Title: Protein profiles of normal human pancreas, acinar cell carcinoma, pancreatoblastoma and ductal adenocarcinoma in FFPE tissue (1 to 104 of 1256)

Formalin-fixed, paraffin-embedded tissue sections were compared across normal pancreas and three pancreatic cancers. Acinar cell carcinoma is a rare adult tumour whose cells resemble the enzyme-secreting acinar cells. Pancreatoblastoma is a rare, mostly childhood tumour that also shows acinar differentiation, often with squamoid nests. Ductal adenocarcinoma is the common form of pancreatic cancer; its cells resemble duct epithelium and are embedded in dense fibrous stroma.

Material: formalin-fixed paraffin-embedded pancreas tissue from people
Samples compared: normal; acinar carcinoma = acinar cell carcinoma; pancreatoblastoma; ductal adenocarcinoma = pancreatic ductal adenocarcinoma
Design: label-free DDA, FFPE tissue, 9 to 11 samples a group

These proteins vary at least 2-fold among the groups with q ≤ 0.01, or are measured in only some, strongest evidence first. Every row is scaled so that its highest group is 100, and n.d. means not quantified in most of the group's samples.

AMY2A (Pancreatic alpha-amylase) [P04746] | normal = 100, acinar carcinoma = <1, pancreatoblastoma = <1, ductal adenocarcinoma = <1
CELA2A (Chymotrypsin-like elastase family member 2A) [P08217] | normal = 100, acinar carcinoma = <1, pancreatoblastoma = <1, ductal adenocarcinoma = <1
PNLIP (Pancreatic triacylglycerol lipase) [P16233] | normal = 100, acinar carcinoma = <1, pancreatoblastoma = <1, ductal adenocarcinoma = <1
PDIA2 (Protein disulfide-isomerase A2) [Q13087] | normal = 100, acinar carcinoma = 3, pancreatoblastoma = <1, ductal adenocarcinoma = <1
ALDH1L2 (Mitochondrial 10-formyltetrahydrofolate dehydrogenase) [Q3SY69] | normal = 100, acinar carcinoma = 2, pancreatoblastoma = <1, ductal adenocarcinoma = 1
CPB1 (Carboxypeptidase B) [P15086] | normal = 100, acinar carcinoma = <1, pancreatoblastoma = <1, ductal adenocarcinoma = <1
PRSS3 (trypsin) [A1A508] | normal = 100, acinar carcinoma = 12, pancreatoblastoma = <1, ductal adenocarcinoma = <1
CPA2 (Carboxypeptidase A2) [P48052] | normal = 100, acinar carcinoma = 18, pancreatoblastoma = 10, ductal adenocarcinoma = <1
CEL (Bile salt-activated lipase) [P19835] | normal = 100, acinar carcinoma = 55, pancreatoblastoma = 3, ductal adenocarcinoma = <1
CTRB2 (Chymotrypsinogen B2) [Q6GPI1] | normal = 100, acinar carcinoma = 20, pancreatoblastoma = 3, ductal adenocarcinoma = <1
GGH (Gamma-glutamyl hydrolase) [Q92820] | normal = 1, acinar carcinoma = 39, pancreatoblastoma = 100, ductal adenocarcinoma = 5
PNLIPRP2 (Pancreatic lipase-related protein 2) [P54317] | normal = 100, acinar carcinoma = 7, pancreatoblastoma = <1, ductal adenocarcinoma = <1
CTRC (Chymotrypsin-C) [Q99895] | normal = 100, acinar carcinoma = 4, pancreatoblastoma = <1, ductal adenocarcinoma = <1
SARDH (Sarcosine dehydrogenase) [Q5SYV1] | normal = 100, acinar carcinoma = <1, pancreatoblastoma = <1, ductal adenocarcinoma = <1
THBS1 (Thrombospondin-1) [P07996] | normal = <1, acinar carcinoma = 11, pancreatoblastoma = 23, ductal adenocarcinoma = 100
GATM (Glycine amidinotransferase, mitochondrial) [P50440] | normal = 100, acinar carcinoma = 29, pancreatoblastoma = 10, ductal adenocarcinoma = <1
CPA1 (Carboxypeptidase A1) [P15085] | normal = 100, acinar carcinoma = 22, pancreatoblastoma = 2, ductal adenocarcinoma = <1
COL12A1 (Collagen alpha-1(XII) chain) [Q99715] | normal = <1, acinar carcinoma = 7, pancreatoblastoma = 9, ductal adenocarcinoma = 100
ITGB4 (Integrin beta-4) [P16144] | normal = 1, acinar carcinoma = 2, pancreatoblastoma = 3, ductal adenocarcinoma = 100
AOX1 (Aldehyde oxidase) [Q06278] | normal = 100, acinar carcinoma = 3, pancreatoblastoma = <1, ductal adenocarcinoma = n.d.
FKBP11 (Peptidyl-prolyl cis-trans isomerase FKBP11) [Q9NYL4] | normal = 100, acinar carcinoma = 30, pancreatoblastoma = 14, ductal adenocarcinoma = 2
KRT7 (Keratin, type II cytoskeletal 7) [P08729] | normal = 8, acinar carcinoma = 9, pancreatoblastoma = <1, ductal adenocarcinoma = 100
ABAT (4-aminobutyrate aminotransferase, mitochondrial) [P80404] | normal = 100, acinar carcinoma = 7, pancreatoblastoma = 2, ductal adenocarcinoma = <1
PSAT1 (Phosphoserine aminotransferase) [Q9Y617] | normal = 100, acinar carcinoma = 19, pancreatoblastoma = 9, ductal adenocarcinoma = 1
TMEM214 (TMEM214 protein) [B3LEU8] | normal = 100, acinar carcinoma = 10, pancreatoblastoma = 3, ductal adenocarcinoma = 1
MYOF (Myoferlin) [Q9NZM1] | normal = 4, acinar carcinoma = 10, pancreatoblastoma = 2, ductal adenocarcinoma = 100
CELA3B (Chymotrypsin-like elastase family member 3B) [P08861] | normal = 100, acinar carcinoma = 8, pancreatoblastoma = <1, ductal adenocarcinoma = n.d.
PRDX4 (Peroxiredoxin-4) [Q13162] | normal = 100, acinar carcinoma = 32, pancreatoblastoma = 17, ductal adenocarcinoma = 8
CELA3A (Chymotrypsin-like elastase family member 3A) [P09093] | normal = 100, acinar carcinoma = 11, pancreatoblastoma = <1, ductal adenocarcinoma = n.d.
P4HB (Protein disulfide-isomerase) [P07237] | normal = 100, acinar carcinoma = 19, pancreatoblastoma = 10, ductal adenocarcinoma = 13
POSTN (Periostin) [Q15063] | normal = <1, acinar carcinoma = 14, pancreatoblastoma = 15, ductal adenocarcinoma = 100
SNTB1 (Beta-1-syntrophin) [Q13884] | normal = 100, acinar carcinoma = 38, pancreatoblastoma = 24, ductal adenocarcinoma = 3
ENPP1 (Ectonucleotide pyrophosphatase/phosphodiesterase family member 1) [P22413] | normal = 100, acinar carcinoma = 3, pancreatoblastoma = n.d., ductal adenocarcinoma = n.d.
HEL-S-113 (D-3-phosphoglycerate dehydrogenase) [V9HW79] | normal = 100, acinar carcinoma = 31, pancreatoblastoma = 20, ductal adenocarcinoma = 4
FLNC (Filamin-C) [Q14315] | normal = 1, acinar carcinoma = 2, pancreatoblastoma = 2, ductal adenocarcinoma = 100
PRSS1 (Serine protease 1) [P07477] | normal = 100, acinar carcinoma = 21, pancreatoblastoma = 5, ductal adenocarcinoma = 3
LGALS3BP (Galectin-3-binding protein) [Q08380] | normal = 1, acinar carcinoma = 76, pancreatoblastoma = 70, ductal adenocarcinoma = 100
FN1 (Fibronectin) [P02751] | normal = 4, acinar carcinoma = 14, pancreatoblastoma = 42, ductal adenocarcinoma = 100
B3KN06 (Coronin) | normal = 4, acinar carcinoma = 28, pancreatoblastoma = 49, ductal adenocarcinoma = 100
MCCC1 (Methylcrotonoyl-CoA carboxylase subunit alpha, mitochondrial) [Q96RQ3] | normal = 100, acinar carcinoma = 81, pancreatoblastoma = 24, ductal adenocarcinoma = 5
GSTA2 (Glutathione S-transferase A2) [P09210] | normal = 100, acinar carcinoma = 19, pancreatoblastoma = <1, ductal adenocarcinoma = <1
ITPR2 (Inositol 1,4,5-trisphosphate-gated calcium channel ITPR2) [Q14571] | normal = 1, acinar carcinoma = 100, pancreatoblastoma = 38, ductal adenocarcinoma = 5
TGFB1I1 (Transforming growth factor beta-1-induced transcript 1 protein) [O43294] | normal = 5, acinar carcinoma = 12, pancreatoblastoma = 8, ductal adenocarcinoma = 100
ANXA3 (Annexin A3) [P12429] | normal = 27, acinar carcinoma = 3, pancreatoblastoma = 7, ductal adenocarcinoma = 100
SEC11C (Signal peptidase complex catalytic subunit SEC11C) [Q9BY50] | normal = 100, acinar carcinoma = 14, pancreatoblastoma = 8, ductal adenocarcinoma = 6
ACAT1 (Acetyl-CoA acetyltransferase, mitochondrial) [P24752] | normal = 100, acinar carcinoma = 39, pancreatoblastoma = 11, ductal adenocarcinoma = 11
AHNAK (Neuroblast differentiation-associated protein AHNAK) [Q09666] | normal = 22, acinar carcinoma = 22, pancreatoblastoma = 6, ductal adenocarcinoma = 100
CLPS (Colipase) [P04118] | normal = 100, acinar carcinoma = 18, pancreatoblastoma = 4, ductal adenocarcinoma = n.d.
SNRPD3 (Small nuclear ribonucleoprotein Sm D3) [P62318] | normal = 17, acinar carcinoma = 59, pancreatoblastoma = 100, ductal adenocarcinoma = 28
ITGAV (Integrin alpha-V) [P06756] | normal = 3, acinar carcinoma = 20, pancreatoblastoma = 19, ductal adenocarcinoma = 100
SSR1 (Translocon-associated protein subunit alpha) [P43307] | normal = 100, acinar carcinoma = 45, pancreatoblastoma = 31, ductal adenocarcinoma = 16
HDLBP (Vigilin) [Q00341] | normal = 100, acinar carcinoma = 34, pancreatoblastoma = 16, ductal adenocarcinoma = 23
MUC5AC (Mucin-5AC) [P98088] | normal = <1, acinar carcinoma = <1, pancreatoblastoma = <1, ductal adenocarcinoma = 100
PFKP (ATP-dependent 6-phosphofructokinase, platelet type) [Q01813] | normal = 4, acinar carcinoma = 15, pancreatoblastoma = 11, ductal adenocarcinoma = 100
DNM1L (Dynamin-1-like protein) [O00429] | normal = 10, acinar carcinoma = 94, pancreatoblastoma = 78, ductal adenocarcinoma = 100
CALD1 (Caldesmon) [Q05682] | normal = 7, acinar carcinoma = 26, pancreatoblastoma = 16, ductal adenocarcinoma = 100
CHID1 (Chitinase domain-containing protein 1) [Q9BWS9] | normal = 100, acinar carcinoma = 27, pancreatoblastoma = 11, ductal adenocarcinoma = 10
EPHX1 (Epoxide hydrolase 1) [P07099] | normal = 100, acinar carcinoma = 43, pancreatoblastoma = 14, ductal adenocarcinoma = 11
ASPH (Aspartyl/asparaginyl beta-hydroxylase) [Q12797] | normal = 9, acinar carcinoma = 36, pancreatoblastoma = 39, ductal adenocarcinoma = 100
UBA5 (Ubiquitin-like modifier-activating enzyme 5) [Q9GZZ9] | normal = 100, acinar carcinoma = 43, pancreatoblastoma = 20, ductal adenocarcinoma = 9
CTH (Cystathionine gamma-lyase) [P32929] | normal = 100, acinar carcinoma = 3, pancreatoblastoma = 6, ductal adenocarcinoma = n.d.
VCAN (Versican core protein) [P13611] | normal = 3, acinar carcinoma = 29, pancreatoblastoma = 34, ductal adenocarcinoma = 100
Q86U75 | normal = 100, acinar carcinoma = 24, pancreatoblastoma = 10, ductal adenocarcinoma = 10
PDCD4 (Programmed cell death protein 4) [Q53EL6] | normal = 100, acinar carcinoma = 64, pancreatoblastoma = 39, ductal adenocarcinoma = 9
EPPK1 (Epiplakin) [P58107] | normal = 7, acinar carcinoma = 3, pancreatoblastoma = 19, ductal adenocarcinoma = 100
MOV10 (Helicase MOV-10) [Q9HCE1] | normal = 5, acinar carcinoma = 30, pancreatoblastoma = 100, ductal adenocarcinoma = 8
NCEH1 (Neutral cholesterol ester hydrolase 1) [Q6PIU2] | normal = 10, acinar carcinoma = 16, pancreatoblastoma = 6, ductal adenocarcinoma = 100
NUCB2 (Nucleobindin-2) [P80303] | normal = 100, acinar carcinoma = 28, pancreatoblastoma = 10, ductal adenocarcinoma = 9
CRAT (Carnitine O-acetyltransferase) [P43155] | normal = 100, acinar carcinoma = 38, pancreatoblastoma = 11, ductal adenocarcinoma = 7
LMF2 (Lipase maturation factor 2) [Q9BU23] | normal = 100, acinar carcinoma = 15, pancreatoblastoma = 7, ductal adenocarcinoma = 19
MUC1 (Mucin-1) [P15941] | normal = 17, acinar carcinoma = 3, pancreatoblastoma = n.d., ductal adenocarcinoma = 100
SERPINH1 (Serpin H1) [P50454] | normal = 6, acinar carcinoma = 28, pancreatoblastoma = 48, ductal adenocarcinoma = 100
FBLN2 (Fibulin-2) [P98095] | normal = 3, acinar carcinoma = 45, pancreatoblastoma = 71, ductal adenocarcinoma = 100
LMO7 (LIM domain only protein 7) [Q8WWI1] | normal = 6, acinar carcinoma = 15, pancreatoblastoma = 19, ductal adenocarcinoma = 100
DPEP1 (Dipeptidase 1) [P16444] | normal = 100, acinar carcinoma = 26, pancreatoblastoma = 84, ductal adenocarcinoma = 1
SRPRB (Signal recognition particle receptor subunit beta) [Q9Y5M8] | normal = 100, acinar carcinoma = 47, pancreatoblastoma = 29, ductal adenocarcinoma = 17
REG1A (Lithostathine-1-alpha) [P05451] | normal = 66, acinar carcinoma = 100, pancreatoblastoma = 23, ductal adenocarcinoma = 1
TYMP (Thymidine phosphorylase) [P19971] | normal = 6, acinar carcinoma = 20, pancreatoblastoma = 19, ductal adenocarcinoma = 100
PBLD (Phenazine biosynthesis-like domain-containing protein) [P30039] | normal = 100, acinar carcinoma = 9, pancreatoblastoma = 5, ductal adenocarcinoma = n.d.
MYH14 (Myosin-14) [Q7Z406] | normal = 17, acinar carcinoma = 24, pancreatoblastoma = 12, ductal adenocarcinoma = 100
SPCS2 (Signal peptidase complex subunit 2) [Q15005] | normal = 100, acinar carcinoma = 34, pancreatoblastoma = 20, ductal adenocarcinoma = 23
CTSB (Cathepsin B) [P07858] | normal = 15, acinar carcinoma = 42, pancreatoblastoma = 72, ductal adenocarcinoma = 100
SEC61G (Protein transport protein Sec61 subunit gamma) [P60059] | normal = 100, acinar carcinoma = 37, pancreatoblastoma = 22, ductal adenocarcinoma = 16
SRPRA (Signal recognition particle receptor subunit alpha) [P08240] | normal = 100, acinar carcinoma = 19, pancreatoblastoma = 10, ductal adenocarcinoma = 10
SSR4 (Translocon-associated protein subunit delta) [P51571] | normal = 100, acinar carcinoma = 42, pancreatoblastoma = 29, ductal adenocarcinoma = 18
LRRC59 (Leucine-rich repeat-containing protein 59) [Q96AG4] | normal = 100, acinar carcinoma = 24, pancreatoblastoma = 20, ductal adenocarcinoma = 20
ITIH1 (Inter-alpha-trypsin inhibitor heavy chain H1) [P19827] | normal = 6, acinar carcinoma = 27, pancreatoblastoma = 30, ductal adenocarcinoma = 100
S100A11 (Protein S100-A11) [P31949] | normal = 12, acinar carcinoma = 19, pancreatoblastoma = 37, ductal adenocarcinoma = 100
S100A10 (Protein S100-A10) [P60903] | normal = 29, acinar carcinoma = 16, pancreatoblastoma = 11, ductal adenocarcinoma = 100
HSPA5 (Endoplasmic reticulum chaperone BiP) [P11021] | normal = 100, acinar carcinoma = 35, pancreatoblastoma = 20, ductal adenocarcinoma = 23
TPM2 (Tropomyosin beta chain) [P07951] | normal = 14, acinar carcinoma = 24, pancreatoblastoma = 21, ductal adenocarcinoma = 100
ACO1 (Cytoplasmic aconitate hydratase) [P21399] | normal = 100, acinar carcinoma = 31, pancreatoblastoma = 19, ductal adenocarcinoma = 28
SEC61A1 (Protein transport protein Sec61 subunit alpha isoform 1) [P61619] | normal = 100, acinar carcinoma = 32, pancreatoblastoma = 30, ductal adenocarcinoma = 18
PABPC4 (Polyadenylate-binding protein 4) [Q13310] | normal = 100, acinar carcinoma = 26, pancreatoblastoma = 25, ductal adenocarcinoma = 14
RRBP1 (Ribosome-binding protein 1) [Q9P2E9] | normal = 100, acinar carcinoma = 41, pancreatoblastoma = 12, ductal adenocarcinoma = 16
PLEC (Plectin) [Q15149] | normal = 19, acinar carcinoma = 22, pancreatoblastoma = 20, ductal adenocarcinoma = 100
ALG5 (Dolichyl-phosphate beta-glucosyltransferase) [Q9Y673] | normal = 100, acinar carcinoma = 18, pancreatoblastoma = 12, ductal adenocarcinoma = 11
ERLEC1 (Endoplasmic reticulum lectin 1) [Q96DZ1] | normal = 100, acinar carcinoma = 60, pancreatoblastoma = 15, ductal adenocarcinoma = 23
PLA2G1B (Phospholipase A2) [P04054] | normal = 100, acinar carcinoma = 7, pancreatoblastoma = n.d., ductal adenocarcinoma = n.d.
ERO1B (ERO1-like protein beta) [Q86YB8] | normal = 100, acinar carcinoma = 18, pancreatoblastoma = 6, ductal adenocarcinoma = n.d.
EPHX2 (Bifunctional epoxide hydrolase 2) [P34913] | normal = 100, acinar carcinoma = 16, pancreatoblastoma = 13, ductal adenocarcinoma = 3
FKBP2 (Peptidyl-prolyl cis-trans isomerase FKBP2) [P26885] | normal = 100, acinar carcinoma = 41, pancreatoblastoma = 21, ductal adenocarcinoma = 20
TMEM97 (Sigma intracellular receptor 2) [Q5BJF2] | normal = 100, acinar carcinoma = 5, pancreatoblastoma = 5, ductal adenocarcinoma = n.d.
CRELD2 (Protein disulfide isomerase CRELD2) [Q6UXH1] | normal = 100, acinar carcinoma = 9, pancreatoblastoma = n.d., ductal adenocarcinoma = n.d.

Digestive enzymes such as amylase, elastases, carboxypeptidases, trypsin and pancreatic lipase peak in normal pancreas, and some remain at lower levels in acinar cell carcinoma (bile salt-activated lipase at about half, carboxypeptidase A2 near a fifth). This fits the acinar differentiation of that tumour. Ductal adenocarcinoma peaks in the duct keratin KRT7, integrin beta-4 and stromal matrix proteins such as periostin, collagen XII and thrombospondin-1, which reflects its desmoplastic stroma.